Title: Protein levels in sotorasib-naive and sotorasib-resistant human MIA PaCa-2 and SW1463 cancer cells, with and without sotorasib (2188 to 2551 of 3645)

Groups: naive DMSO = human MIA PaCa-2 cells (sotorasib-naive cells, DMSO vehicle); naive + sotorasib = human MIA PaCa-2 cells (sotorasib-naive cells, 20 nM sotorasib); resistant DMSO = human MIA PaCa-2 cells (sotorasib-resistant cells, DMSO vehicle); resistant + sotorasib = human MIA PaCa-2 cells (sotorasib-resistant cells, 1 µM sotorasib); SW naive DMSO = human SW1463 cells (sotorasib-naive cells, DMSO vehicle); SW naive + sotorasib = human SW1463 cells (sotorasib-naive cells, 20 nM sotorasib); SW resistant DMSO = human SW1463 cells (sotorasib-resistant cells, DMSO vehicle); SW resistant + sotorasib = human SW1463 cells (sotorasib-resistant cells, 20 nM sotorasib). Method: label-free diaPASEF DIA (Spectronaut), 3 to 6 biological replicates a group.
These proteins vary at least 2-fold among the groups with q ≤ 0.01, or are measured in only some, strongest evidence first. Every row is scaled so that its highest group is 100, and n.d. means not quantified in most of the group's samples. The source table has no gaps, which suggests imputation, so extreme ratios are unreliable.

gene,name,naive DMSO,naive + sotorasib,resistant DMSO,resistant + sotorasib,SW naive DMSO,SW naive + sotorasib,SW resistant DMSO,SW resistant + sotorasib
COG8,Conserved oligomeric Golgi complex subunit 8,39,57,42,58,94,92,100,90
PES1,Pescadillo homolog,100,65,96,59,34,32,36,30
LUZP1,Leucine zipper protein 1,36,42,43,43,84,92,100,78
LNPK,Endoplasmic reticulum junction formation protein lunapark,42,69,53,100,40,38,41,38
PARP10,Protein mono-ADP-ribosyltransferase PARP10,46,33,42,41,90,100,71,81
FLCN,Folliculin,66,89,66,100,42,39,35,41
TOE1,Target of EGR1 protein 1,90,52,100,48,38,37,37,42
ERCC6L,DNA excision repair protein ERCC-6-like,92,63,100,50,37,32,35,34
LGR4,Leucine-rich repeat-containing G-protein coupled receptor 4,37,32,38,39,75,78,94,100
SMYD2,N-lysine methyltransferase SMYD2,26,26,28,24,100,39,51,59
LZTR1,Leucine-zipper-like transcriptional regulator 1,61,75,63,100,38,32,36,41
TAPT1,Transmembrane anterior posterior transformation protein 1 homolog,26,35,29,40,98,61,90,100
FBXO6,F-box only protein 6,76,100,70,99,28,60,37,35
B4GALT5,"Beta-1,4-galactosyltransferase 5",27,33,32,42,71,76,83,100
RNASEH2A,Ribonuclease H2 subunit A,49,44,46,30,93,95,97,100
NT5C3B,7-methylguanosine phosphate-specific 5'-nucleotidase,52,100,54,73,37,40,36,31
HS2ST1,Heparan sulfate 2-O-sulfotransferase 1,63,76,62,100,36,33,37,38
GOLGA7,Golgin subfamily A member 7,95,77,100,81,42,40,42,45
TIMM23,Mitochondrial import inner membrane translocase subunit Tim23,100,67,96,67,43,27,39,44
PLXNB2,Plexin-B2,45,78,51,100,77,84,80,88
MTFR2,Mitochondrial fission regulator 2,68,41,100,32,30,34,30,28
VAMP7,Vesicle-associated membrane protein 7,68,82,84,100,53,51,41,45
HNRNPK,Heterogeneous nuclear ribonucleoprotein K,100,85,89,76,47,54,48,43
TBC1D1,TBC1 domain family member 1,49,43,43,45,80,83,81,100
COG6,Conserved oligomeric Golgi complex subunit 6,46,56,41,55,100,90,85,93
ID1,DNA-binding protein inhibitor ID-1,70,60,100,55,21,25,19,23
ADA,Adenosine deaminase,22,44,28,100,23,80,25,28
PTK6,Protein-tyrosine kinase 6,27,37,27,31,75,62,61,100
GNB1L,Guanine nucleotide-binding protein subunit beta-like protein 1,100,74,76,48,37,33,38,41
RAVER2,Ribonucleoprotein PTB-binding 2,65,100,66,63,34,34,32,31
SLC1A5,Neutral amino acid transporter B(0),100,41,81,42,84,81,90,85
RAP1GAP2,RAP1 GTPase activating protein 2,42,43,42,45,83,97,91,100
AFG3L2,Mitochondrial inner membrane m-AAA protease component AFG3L2,100,79,99,92,36,37,42,44
VSTM2L,V-set and transmembrane domain-containing protein 2-like protein,54,51,64,100,22,25,20,18
PKM,Pyruvate kinase PKM,92,100,79,81,45,46,43,44
CNNM4,Metal transporter CNNM4,50,41,50,44,100,88,92,92
TMEM94,Transmembrane protein 94,34,56,33,57,96,100,80,84
NUP88,Nuclear pore complex protein Nup88,100,70,90,82,44,46,40,42
NUP205,Nuclear pore complex protein Nup205,96,70,100,74,45,39,40,44
ERN1,Serine/threonine-protein kinase/endoribonuclease IRE1,26,27,27,26,100,39,54,87
PAF1,RNA polymerase II-associated factor 1 homolog,100,67,82,60,40,36,35,32
B4GALT4,"Beta-1,4-galactosyltransferase 4",35,40,37,48,77,100,61,72
HINT3,Adenosine 5'-monophosphoramidase HINT3,38,48,39,43,86,83,92,100
PRKDC,DNA-dependent protein kinase catalytic subunit,89,87,94,100,40,41,39,43
MARCHF5,E3 ubiquitin-protein ligase MARCHF5,78,71,78,100,34,37,36,38
SLC25A33,Solute carrier family 25 member 33,100,72,84,78,37,26,39,35
SLC25A14,Brain mitochondrial carrier protein 1,52,83,84,100,34,23,26,28
TARS1,"Threonine--tRNA ligase 1, cytoplasmic",38,37,36,29,100,82,81,86
SHMT2,"Serine hydroxymethyltransferase, mitochondrial",63,39,51,42,91,89,75,100
PARP14,Protein mono-ADP-ribosyltransferase PARP14,35,78,37,79,68,56,71,100
NDC1,Nucleoporin NDC1,100,66,96,64,40,25,45,45
GGA2,ADP-ribosylation factor-binding protein GGA2,76,99,94,100,39,33,42,57
USP39,Ubiquitin carboxyl-terminal hydrolase 39,100,65,100,70,43,42,40,42
PLEKHG3,Pleckstrin homology and RhoGEF domain containing G3,39,49,44,50,91,82,86,100
KDM8,Bifunctional peptidase and arginyl-hydroxylase JMJD5,29,34,37,34,59,64,82,100
NUP85,Nuclear pore complex protein Nup85,100,64,91,70,43,38,44,43
KLHL9,Kelch-like protein 9,29,29,29,29,76,47,94,100
CHD1,Chromodomain-helicase-DNA-binding protein 1,100,50,96,56,52,37,51,46
MTA2,Metastasis-associated protein MTA2,100,54,96,47,41,37,44,44
THOC2,THO complex subunit 2,100,70,99,71,40,36,33,35
RPL35,Large ribosomal subunit protein uL29,100,68,78,52,28,26,27,35
RAVER1,"Ribonucleoprotein, PTB binding 1",100,60,96,50,40,39,42,39
UBAP2L,Ubiquitin-associated protein 2-like,57,67,100,57,29,41,48,27
DNAJC16,DnaJ homolog subfamily C member 16,51,73,62,100,31,28,29,33
RCOR1,REST corepressor 1,100,79,94,71,38,38,44,39
PRPF8,Pre-mRNA-processing-splicing factor 8,100,65,94,64,49,39,44,45
DCXR,L-xylulose reductase,40,46,37,59,85,100,69,66
PTGR2,Prostaglandin reductase 2,52,100,35,47,34,30,33,33
ANTXR1,Anthrax toxin receptor 1,53,50,61,100,28,33,32,27
ARL15,ADP-ribosylation factor-like protein 15,30,27,33,44,78,68,81,100
STX12,Syntaxin-12,20,21,22,27,29,100,34,29
BET1L,BET1-like protein,27,23,27,21,100,75,66,63
RSL1D1,Ribosomal L1 domain-containing protein 1,100,82,89,61,27,27,27,35
NFATC2IP,NFATC2-interacting protein,100,87,93,60,28,34,42,35
COMTD1,Catechol O-methyltransferase domain-containing protein 1,24,27,30,37,65,77,100,89
EPB41,Protein 4.1,43,44,36,54,87,100,71,79
TJAP1,Tight junction-associated protein 1,66,69,86,100,32,37,43,31
MAN1A1,"Mannosyl-oligosaccharide 1,2-alpha-mannosidase IA",39,49,38,48,91,100,61,62
ABHD13,Protein ABHD13,42,28,37,33,93,44,76,100
MTA3,Metastasis-associated protein MTA3,100,76,85,87,44,41,40,47
GPRC5C,G-protein coupled receptor family C group 5 member C,31,38,28,41,53,100,78,63
OPTN,Optineurin,24,55,26,100,31,44,42,38
ARHGEF40,Rho guanine nucleotide exchange factor 40,38,45,36,51,100,83,82,90
TRPT1,tRNA 2'-phosphotransferase 1,33,47,26,22,100,70,99,97
SELENOS,Selenoprotein S,49,28,57,35,100,63,65,73
HASPIN,Serine/threonine-protein kinase haspin,86,33,100,28,19,27,18,25
HMGN2,Non-histone chromosomal protein HMG-17,71,66,100,65,20,72,45,35
RNF128,E3 ubiquitin-protein ligase RNF128,23,19,25,26,56,96,85,100
HNRNPD,Heterogeneous nuclear ribonucleoprotein D0,88,66,100,69,31,42,32,38
COL6A2,Collagen alpha-2(VI) chain,28,54,38,100,26,36,25,20
UBE2J2,Ubiquitin-conjugating enzyme E2 J2,100,39,90,64,30,23,30,30
NIT1,Deaminated glutathione amidase,34,59,34,57,84,100,65,84
ARFRP1,ADP-ribosylation factor-related protein 1,31,36,35,39,75,65,100,96
EDEM2,ER degradation-enhancing alpha-mannosidase-like protein 2,26,40,30,60,100,54,75,80
RPS24,Small ribosomal subunit protein eS24,100,90,92,59,34,28,35,38
RAB39A,Ras-related protein Rab-39A,88,34,100,38,23,20,23,19
FAIM,Fas apoptotic inhibitory molecule 1,73,100,72,77,37,31,35,36
USP22,Ubiquitin carboxyl-terminal hydrolase 22,100,88,72,46,34,36,30,29
TOLLIP,Toll-interacting protein,33,54,44,76,72,100,85,91
SPAG9,C-Jun-amino-terminal kinase-interacting protein 4,70,80,72,100,38,46,41,34
GNPNAT1,Glucosamine 6-phosphate N-acetyltransferase,54,50,44,35,81,97,100,79
SENP5,Sentrin-specific protease 5,88,56,100,60,33,39,31,34
FNBP1,Formin-binding protein 1,68,100,59,80,29,39,32,30
RBM28,RNA-binding protein 28,100,55,93,43,37,35,37,36
STXBP5,Syntaxin-binding protein 5,32,60,34,100,38,30,33,34
ARF6,ADP-ribosylation factor 6,100,71,95,63,38,48,39,42
EIF2AK4,eIF-2-alpha kinase GCN2,59,100,52,85,32,32,32,33
NIF3L1,NIF3-like protein 1,20,23,20,19,29,100,27,29
HACD3,Very-long-chain (3R)-3-hydroxyacyl-CoA dehydratase 3,49,66,54,100,30,31,28,37
CYBA,Cytochrome b-245 light chain,86,95,79,100,30,25,30,30
ASNS,Asparagine synthetase [glutamine-hydrolyzing],43,34,40,26,100,47,66,77
SDAD1,Protein SDA1 homolog,94,71,100,52,38,30,45,42
AP2S1,AP-2 complex subunit sigma,98,93,80,100,47,46,44,48
WRAP53,Telomerase Cajal body protein 1,100,38,78,41,26,24,31,28
PDE4D,"3',5'-cyclic-AMP phosphodiesterase 4D",36,32,37,27,100,50,86,64
SLC44A4,Choline transporter-like protein 4,36,20,23,24,100,87,47,75
ATP2B1,Plasma membrane calcium-transporting ATPase 1,49,42,46,62,100,97,94,100
BRAT1,Integrator complex assembly factor BRAT1,100,95,80,76,42,33,49,46
QDPR,Dihydropteridine reductase,22,35,23,33,40,100,39,44
DMAC2L,"ATP synthase subunit s, mitochondrial",39,50,37,59,97,87,84,100
SYAP1,Synapse-associated protein 1,24,27,23,30,40,100,48,34
ZNF771,Zinc finger protein 771,91,78,100,70,27,34,31,33
WDR46,WD repeat-containing protein 46,97,75,100,72,31,41,31,39
SPECC1,Cytospin-B,89,83,100,90,38,35,43,38
SLC43A2,Large neutral amino acids transporter small subunit 4,20,27,27,36,100,32,70,81
PKLR,Pyruvate kinase PKLR,33,46,33,47,100,77,79,100
FAT1,Protocadherin Fat 1,41,38,48,41,55,66,100,95
SLC5A6,Sodium-dependent multivitamin transporter,100,46,89,42,51,24,48,49
CHTOP,Chromatin target of PRMT1 protein,91,75,96,100,32,31,35,32
JUN,Transcription factor Jun,81,33,100,45,27,27,43,22
CNBP,CCHC-type zinc finger nucleic acid binding protein,92,89,100,55,31,25,41,31
SERGEF,Secretion-regulating guanine nucleotide exchange factor,29,37,28,30,98,36,100,87
TMBIM6,Bax inhibitor 1,28,30,30,49,79,100,95,88
TTYH3,Protein tweety homolog 3,36,76,38,100,33,42,45,54
NSFL1C,NSFL1 cofactor p47,20,21,19,19,35,100,35,33
ZNF655,Zinc finger protein 655,58,99,100,74,24,21,20,33
H3BNC9,40S ribosomal protein S17,100,80,71,54,52,47,32,42
SMARCB1,SWI/SNF-related matrix-associated actin-dependent regulator of chromatin subfamily B member 1,67,41,63,46,100,86,91,100
MYL6B,Myosin light chain 6B,34,56,33,48,64,94,100,53
PDCD10,Programmed cell death protein 10,42,46,45,49,78,79,100,77
MRFAP1,MORF4 family-associated protein 1,90,62,100,44,32,24,38,28
DHX9,ATP-dependent RNA helicase A,100,65,92,66,44,44,39,42
TRMT13,tRNA:m(4)X modification enzyme TRM13 homolog,39,39,43,42,100,67,78,78
AGPAT1,1-acyl-sn-glycerol-3-phosphate acyltransferase alpha,72,88,65,100,29,45,37,37
RPS4X,"Small ribosomal subunit protein eS4, X isoform",97,81,100,59,36,36,35,42
NUDT2,Bis(5'-nucleosyl)-tetraphosphatase [asymmetrical],27,43,28,29,97,57,68,100
CTR9,RNA polymerase-associated protein CTR9 homolog,100,75,87,73,44,32,37,40
SUZ12,Polycomb protein SUZ12,97,63,100,57,43,30,48,42
RPS18,Small ribosomal subunit protein uS13,99,75,100,63,38,42,35,44
ARFIP1,Arfaptin-1,46,55,49,54,98,100,95,89
PRMT5,Protein arginine N-methyltransferase 5,53,51,46,39,100,77,77,78
COPZ1,Coatomer subunit zeta-1,19,25,18,26,26,100,30,29
GLCE,D-glucuronyl C5-epimerase,36,35,40,43,100,59,66,78
VCPIP1,Deubiquitinating protein VCPIP1,41,48,41,46,97,82,97,100
SIL1,Nucleotide exchange factor SIL1,60,52,62,100,34,34,40,35
PRELID3B,PRELI domain containing protein 3B,100,29,97,34,47,39,62,47
CENPU,Centromere protein U,100,32,93,50,40,38,37,32
FASN,Fatty acid synthase,57,58,50,46,100,87,84,92
CENPO,Centromere protein O,58,27,100,37,39,34,33,31
VRK3,Serine/threonine-protein kinase VRK3,44,39,43,42,100,83,77,88
DDX3X,ATP-dependent RNA helicase DDX3X,89,71,100,58,48,36,42,44
SOX9,Transcription factor SOX-9,73,37,77,25,76,77,100,71
CLSPN,Claspin,67,28,100,32,44,41,34,38
COMMD3,COMM domain-containing protein 3,35,33,38,45,98,56,94,100
ZMYM1,Zinc finger MYM-type protein 1,100,71,86,53,45,49,42,41
DDX24,ATP-dependent RNA helicase DDX24,100,56,95,45,34,25,31,30
DNAJC13,DnaJ homolog subfamily C member 13,90,100,77,92,50,47,51,57
ANPEP,Aminopeptidase N,36,38,30,37,68,100,44,47
AGL,Glycogen debranching enzyme,29,55,29,51,96,83,91,100
SNX11,Sorting nexin-11,99,82,100,99,60,21,74,76
SIN3B,Paired amphipathic helix protein Sin3b,61,61,68,100,44,38,43,40
VAMP3,Vesicle-associated membrane protein 3,71,76,100,99,35,44,45,45
SNRNP70,U1 small nuclear ribonucleoprotein 70 kDa,100,66,87,63,35,37,36,34
DNAJB2,DnaJ homolog subfamily B member 2,26,48,30,100,36,59,44,51
MMS22L,Protein MMS22-like,100,46,80,37,27,30,28,25
CLEC2B,C-type lectin domain family 2 member B,89,85,100,91,28,21,19,33
PLS3,Plastin-3,54,86,53,100,31,32,28,30
RO60,RNA-binding protein RO60,67,96,60,100,41,45,41,45
MAP2K6,Dual specificity mitogen-activated protein kinase kinase 6,36,35,39,36,100,91,56,68
PALM2AKAP2,PALM2-AKAP2 fusion protein,30,30,29,33,56,55,100,77
SNRNP40,U5 small nuclear ribonucleoprotein 40 kDa protein,100,63,100,65,41,49,41,44
TECPR1,Tectonin beta-propeller repeat-containing protein 1,34,29,31,33,100,67,67,78
TRA2B,Transformer-2 protein homolog beta,100,52,88,61,32,37,33,32
RUBCN,Run domain Beclin-1-interacting and cysteine-rich domain-containing protein,64,59,64,100,37,32,35,31
DSC2,Desmocollin-2,48,32,53,41,61,72,100,67
EPB41L4B,Band 4.1-like protein 4B,54,35,55,38,100,78,80,94
PHF8,Histone lysine demethylase PHF8,56,47,54,43,98,94,90,100
ATAD5,ATPase family AAA domain-containing protein 5,83,38,100,32,44,33,41,45
TNIP1,TNFAIP3-interacting protein 1,31,32,33,34,59,70,100,86
ABHD6,Monoacylglycerol lipase ABHD6,43,43,44,46,71,61,95,100
APOOL,MICOS complex subunit MIC27,70,74,84,100,38,45,43,50
DTL,Denticleless protein homolog,97,42,100,42,31,43,35,33
GTPBP4,GTP-binding protein 4,100,65,86,61,37,25,37,37
GPKOW,G-patch domain and KOW motifs-containing protein,83,63,100,57,45,45,42,38
ZNHIT2,Zinc finger HIT domain-containing protein 2,100,77,91,64,48,35,51,47
HTATSF1,17S U2 SnRNP complex component HTATSF1,100,75,83,60,53,47,43,44
YARS2,"Tyrosine--tRNA ligase, mitochondrial",83,73,98,100,35,30,40,39
CACUL1,CDK2-associated and cullin domain-containing protein 1,82,100,77,97,58,38,43,50
HINT2,Adenosine 5'-monophosphoramidase HINT2,34,42,40,51,86,100,89,77
NUP160,Nucleoporin 160,99,67,100,65,40,36,39,39
FAM98C,Protein FAM98C,40,38,38,33,100,68,62,87
JADE2,E3 ubiquitin-protein ligase Jade-2,68,47,100,50,35,40,35,31
ALG14,UDP-N-acetylglucosamine transferase subunit ALG14,40,32,46,44,100,72,73,87
ATF6,Cyclic AMP-dependent transcription factor ATF-6 alpha,94,58,100,77,49,53,38,35
NUDCD3,NudC domain-containing protein 3,84,100,74,68,38,34,46,35
EIF4H,Eukaryotic translation initiation factor 4H,96,94,100,64,39,40,40,32
FOXP4,Forkhead box protein P4,42,35,44,33,100,60,88,75
MACROH2A2,Core histone macro-H2A.2,38,95,53,100,20,20,20,21
GTF3C5,General transcription factor 3C polypeptide 5,100,77,97,67,52,50,47,48
SORD,Sorbitol dehydrogenase,52,51,40,45,95,100,85,100
KIF18B,Kinesin-like protein KIF18B,73,35,100,25,32,32,29,30
TPMT,Thiopurine S-methyltransferase,34,60,25,47,74,58,90,100
PHF6,PHD finger protein 6,100,93,90,76,42,45,39,44
TSPAN3,Tetraspanin-3,34,42,40,52,76,100,80,87
ARHGEF17,Rho guanine nucleotide exchange factor 17,44,68,46,100,35,33,33,36
TBC1D16,TBC1 domain family member 16,42,35,43,34,100,67,77,88
OXNAD1,Oxidoreductase NAD-binding domain-containing protein 1,52,43,47,49,93,78,83,100
COX7A2,"Cytochrome c oxidase subunit 7A2, mitochondrial",35,50,33,46,84,100,54,84
CCDC90B,"Coiled-coil domain-containing protein 90B, mitochondrial",40,55,50,68,67,100,83,82
MEP1B,Meprin A subunit beta,22,20,22,19,22,100,31,23
NOTCH3,Neurogenic locus notch homolog protein 3,25,100,21,100,42,45,41,40
OPA3,Optic atrophy 3 protein,55,79,74,100,32,31,24,44
FMO5,Flavin-containing monooxygenase 5,35,30,38,33,100,77,46,75
TRIM28,Transcription intermediary factor 1-beta,100,70,91,83,40,52,45,42
MPC2,Mitochondrial pyruvate carrier 2,45,41,41,54,95,100,79,92
LRRFIP2,Leucine-rich repeat flightless-interacting protein 2,38,43,44,41,93,89,100,90
TCEA3,Transcription elongation factor A protein 3,27,24,25,27,98,100,36,60
GPAT4,Glycerol-3-phosphate acyltransferase 4,87,83,89,100,40,34,36,40
HERPUD1,Homocysteine-responsive endoplasmic reticulum-resident ubiquitin-like domain member 1 protein,35,33,29,36,100,32,70,55
CD63,CD63 antigen,23,31,27,41,51,100,58,62
UPF3A,Regulator of nonsense transcripts 3A,42,42,44,43,90,87,100,83
SCO1,"Protein SCO1 homolog, mitochondrial",100,78,100,67,33,44,42,43
DDX10,Probable ATP-dependent RNA helicase DDX10,98,59,100,46,38,29,36,39
SMPD1,Sphingomyelin phosphodiesterase,30,63,30,100,21,27,24,23
RAD23B,UV excision repair protein RAD23 homolog B,21,24,26,26,30,100,41,27
RPL34,Large ribosomal subunit protein eL34,100,77,91,63,40,30,35,39
CENPN,Centromere protein N,71,53,100,37,28,41,40,27
HMGCR,3-hydroxy-3-methylglutaryl-coenzyme A reductase,47,26,34,35,67,43,100,69
EEPD1,Endonuclease/exonuclease/phosphatase family domain-containing protein 1,45,42,33,37,100,46,92,73
METTL8,tRNA N(3)-methylcytidine methyltransferase,100,73,89,76,22,24,24,26
FBXO7,F-box only protein 7,74,100,89,99,38,43,40,44
MAP2,Microtubule-associated protein 2,39,51,42,100,32,42,32,29
PRR15L,Proline-rich protein 15-like protein,29,22,33,23,100,42,38,56
SNX33,Sorting nexin-33,27,53,23,44,55,64,66,100
LRP12,Low-density lipoprotein receptor-related protein 12,33,42,29,50,63,71,84,100
MTARC2,Mitochondrial amidoxime reducing component 2,37,50,48,100,34,34,24,28
RCC1,Regulator of chromosome condensation,100,55,91,64,31,41,33,36
SOWAHC,Ankyrin repeat domain-containing protein SOWAHC,33,40,33,36,100,61,73,63
RAD51AP1,RAD51-associated protein 1,73,39,100,30,80,89,80,67
STEAP3,Metalloreductase STEAP3,82,48,100,49,37,32,35,51
SRFBP1,Serum response factor-binding protein 1,86,50,100,55,49,33,51,40
POLR2J,DNA-directed RNA polymerase II subunit RPB11-a,82,66,100,67,37,51,50,43
P4HB,Protein disulfide-isomerase,24,22,23,34,32,100,32,33
POLR2I,DNA-directed RNA polymerase II subunit RPB9,100,73,94,62,33,28,45,37
IRF8,Interferon regulatory factor 8,36,41,34,51,81,84,98,100
AKR7A2,Aflatoxin B1 aldehyde reductase member 2,33,54,34,64,76,100,72,79
ZBTB7B,Zinc finger and BTB domain-containing protein 7B,40,47,39,44,100,94,84,68
KIF16B,Kinesin-like protein KIF16B,45,46,44,48,90,96,83,100
MTHFSD,Methenyltetrahydrofolate synthase domain-containing protein,51,75,60,100,40,36,24,37
ACBD7,Acyl-CoA-binding domain-containing protein 7,36,63,47,100,21,32,52,40
NOPCHAP1,NOP protein chaperone 1,100,46,98,32,43,67,39,28
SCAI,Protein SCAI,94,81,100,87,35,41,37,33
PI4KA,Phosphatidylinositol 4-kinase alpha,68,93,74,100,46,54,48,49
HMCES,Abasic site processing protein HMCES,73,100,77,75,40,43,40,40
SMPD4,Sphingomyelin phosphodiesterase 4,91,67,100,79,32,30,34,35
TASP1,Threonine aspartase 1,51,35,45,47,94,74,100,80
MGAT3,"Beta-1,4-mannosyl-glycoprotein 4-beta-N-acetylglucosaminyltransferase",45,29,43,34,99,70,49,100
NOXO1,NADPH oxidase organizer 1,51,36,57,44,84,82,88,100
GTF3C4,General transcription factor 3C polypeptide 4,100,65,91,58,55,60,48,49
CDK6,Cyclin-dependent kinase 6,100,94,80,88,51,46,32,37
CDK7,Cyclin-dependent kinase 7,100,76,91,79,51,51,55,48
FUCA2,Plasma alpha-L-fucosidase,43,41,47,60,89,93,98,100
UBE2L6,Ubiquitin/ISG15-conjugating enzyme E2 L6,33,100,34,94,46,47,45,59
RSL24D1,Probable ribosome biogenesis protein RLP24,100,39,71,38,31,37,35,35
OXSM,"3-oxoacyl-[acyl-carrier-protein] synthase, mitochondrial",46,46,42,50,98,86,93,100
NOP2,28S rRNA (cytosine(4447)-C(5))-methyltransferase,100,65,95,49,31,35,34,33
ESCO2,N-acetyltransferase ESCO2,76,36,100,33,30,21,32,39
SRD5A3,Polyprenal reductase,71,100,64,73,25,35,25,24
ITPKC,Inositol-trisphosphate 3-kinase C,37,44,35,55,100,78,90,87
ANXA2,Annexin A2,61,54,80,100,29,30,36,37
BRD4,Bromodomain-containing protein 4,94,56,100,54,40,34,42,39
CRELD2,Protein disulfide isomerase CRELD2,32,36,27,44,60,100,62,59
CDK2AP1,Cyclin-dependent kinase 2-associated protein 1,91,59,100,81,30,31,45,38
KIF11,Kinesin-like protein KIF11,97,54,100,40,43,41,41,38
ORC6,Origin recognition complex subunit 6,100,40,86,32,50,33,41,41
PDCD11,Protein RRP5 homolog,96,70,100,68,38,35,36,38
STK38,Serine/threonine-protein kinase 38,42,100,44,100,41,43,45,51
KCTD9,BTB/POZ domain-containing protein KCTD9,100,96,75,100,41,34,41,40
SNX18,Sorting nexin-18,64,88,100,72,29,29,31,24
TUT4,Terminal uridylyltransferase 4,49,100,56,76,35,42,37,34
MACO1,Macoilin,50,39,50,51,79,70,100,72
B4GALT1,"Beta-1,4-galactosyltransferase 1",37,53,49,67,86,68,100,93
KRTCAP3,Keratinocyte-associated protein 3,58,31,57,37,91,69,86,100
UTP14A,U3 small nucleolar RNA-associated protein 14 homolog A,91,51,100,44,38,43,34,31
GPATCH4,G patch domain-containing protein 4,100,42,87,26,34,31,33,28
VWA2,von Willebrand factor A domain-containing protein 2,34,30,29,32,62,51,69,100
LBR,Delta(14)-sterol reductase LBR,37,36,36,35,80,100,73,75
RAB3IL1,Guanine nucleotide exchange factor for Rab-3A,100,94,96,87,44,52,54,26
TCAF1,TRPM8 channel-associated factor 1,100,82,92,78,41,33,42,48
THUMPD2,U6 snRNA (guanine-N(2))-methyltransferase THUMPD2,41,36,37,29,77,42,65,100
STAMBP,STAM-binding protein,35,47,35,47,96,100,95,87
ANO6,Anoctamin-6,49,43,50,44,95,73,89,100
PLA2G4F,Cytosolic phospholipase A2 zeta,32,43,30,41,100,100,56,69
RPS11,Small ribosomal subunit protein uS17,100,85,87,71,39,38,40,40
POTEJ,POTE ankyrin domain family member J,41,93,100,52,28,21,25,39
MPI,Mannose-6-phosphate isomerase,40,86,32,76,87,100,70,70
POLR1B,DNA-directed RNA polymerase I subunit RPA2,96,58,100,58,37,32,37,40
IMP3,U3 small nucleolar ribonucleoprotein protein IMP3,100,65,81,68,33,30,34,33
DCAF1,DDB1- and CUL4-associated factor 1,83,49,78,47,100,81,97,96
MEN1,Menin,97,71,100,75,48,33,39,44
UTP11,Probable U3 small nucleolar RNA-associated protein 11,82,100,92,78,35,22,45,40
GLA,Alpha-galactosidase A,94,76,85,100,44,53,49,44
URB2,Unhealthy ribosome biogenesis protein 2 homolog,96,71,100,67,42,29,44,43
FAM20B,Glycosaminoglycan xylosylkinase,88,95,83,100,81,21,71,68
MVD,Diphosphomevalonate decarboxylase,37,55,32,54,85,100,94,100
FBXL16,F-box/LRR-repeat protein 16,52,100,78,78,29,21,21,41
ELOVL7,Very long chain fatty acid elongase 7,31,21,24,35,61,39,57,100
PRRC1,Protein PRRC1,37,41,34,44,84,100,72,82
PLD1,Phospholipase D1,39,50,35,46,80,100,70,95
NKTR,NK-tumor recognition protein,96,80,100,92,47,44,48,53
RBM25,RNA-binding protein 25,100,67,96,68,42,38,36,36
COBLL1,Cordon-bleu protein-like 1,48,51,44,51,100,100,91,81
GBA1,Lysosomal acid glucosylceramidase,46,68,47,100,36,53,37,45
FBXW9,F-box/WD repeat-containing protein 9,33,49,37,40,99,58,89,100
ISY1,Pre-mRNA-splicing factor ISY1 homolog,88,50,100,50,31,39,35,32
HPF1,Histone PARylation factor 1,79,100,54,50,41,25,29,36
TUSC2,Tumor suppressor candidate 2,40,36,43,35,77,40,100,93
SBNO1,Protein strawberry notch homolog 1,100,88,92,63,56,38,56,56
NXF1,Nuclear RNA export factor 1,100,54,100,59,40,42,38,39
NOP58,Nucleolar protein 58,100,68,89,78,37,35,34,42
P4HA1,Prolyl 4-hydroxylase subunit alpha-1,58,64,56,100,32,30,34,35
TAPBP,Tapasin,43,53,48,88,76,78,84,100
NSUN6,tRNA (cytosine(72)-C(5))-methyltransferase NSUN6,44,53,47,37,100,66,80,94
IQCA1,Dynein regulatory complex protein 11,72,45,100,71,27,31,26,28
RBM39,RNA-binding protein 39,100,56,96,55,43,38,47,47
RPL36A,Large ribosomal subunit protein eL42,97,76,100,65,30,26,27,32
PECR,Peroxisomal trans-2-enoyl-CoA reductase,31,48,33,100,51,41,28,34
UTP18,U3 small nucleolar RNA-associated protein 18 homolog,98,60,100,51,37,34,38,34
NCAPD3,Condensin-2 complex subunit D3,97,52,100,50,52,39,47,46
EPS8,Epidermal growth factor receptor kinase substrate 8,60,49,43,42,97,81,97,100
SP110,Sp110 nuclear body protein,65,100,63,87,35,43,39,34
KAT7,Histone acetyltransferase KAT7,91,62,100,59,50,54,44,56
RAB6A,Ras-related protein Rab-6A,48,42,46,53,100,92,83,95
PRR14,Proline-rich protein 14,90,75,100,62,35,28,28,31
SFXN2,Sideroflexin-2,34,44,45,48,100,88,88,94
BTBD2,BTB/POZ domain-containing protein 2,59,100,58,80,47,33,45,55
LIN7C,Protein lin-7 homolog C,35,34,44,38,55,57,100,53
CAT,Catalase,27,51,37,68,63,100,68,59
ITPR2,"Inositol 1,4,5-trisphosphate-gated calcium channel ITPR2",44,48,47,62,100,91,76,89
EHBP1L1,EH domain-binding protein 1-like protein 1,59,45,55,39,67,74,100,80
GDPGP1,GDP-D-glucose phosphorylase 1,39,52,34,49,92,77,75,100
RPS7,Small ribosomal subunit protein eS7,100,75,96,60,46,45,35,48
STEEP1,STING ER exit protein,100,71,99,64,41,56,49,38
WDR81,WD repeat-containing protein 81,63,100,61,71,44,54,43,45
RHPN2,Rhophilin-2,39,41,33,51,84,39,100,98
RSBN1L,Lysine-specific demethylase RSBN1L,88,58,100,54,44,32,48,45
PEX7,Peroxisomal targeting signal 2 receptor,31,37,36,39,100,45,87,63
CMTM4,CKLF-like MARVEL transmembrane domain-containing protein 4,39,28,49,35,79,100,79,87
MRM1,"rRNA methyltransferase 1, mitochondrial",52,46,51,44,90,100,82,91
NEDD1,Protein NEDD1,34,48,47,45,100,82,94,79
BICD1,Protein bicaudal D homolog 1,69,67,100,98,27,28,41,33
CARS1,"Cysteine--tRNA ligase, cytoplasmic",49,46,44,42,100,89,88,99
EIF5,Eukaryotic translation initiation factor 5,78,54,70,46,98,100,92,92
OSBPL8,Oxysterol-binding protein-related protein 8,94,79,92,100,62,55,46,53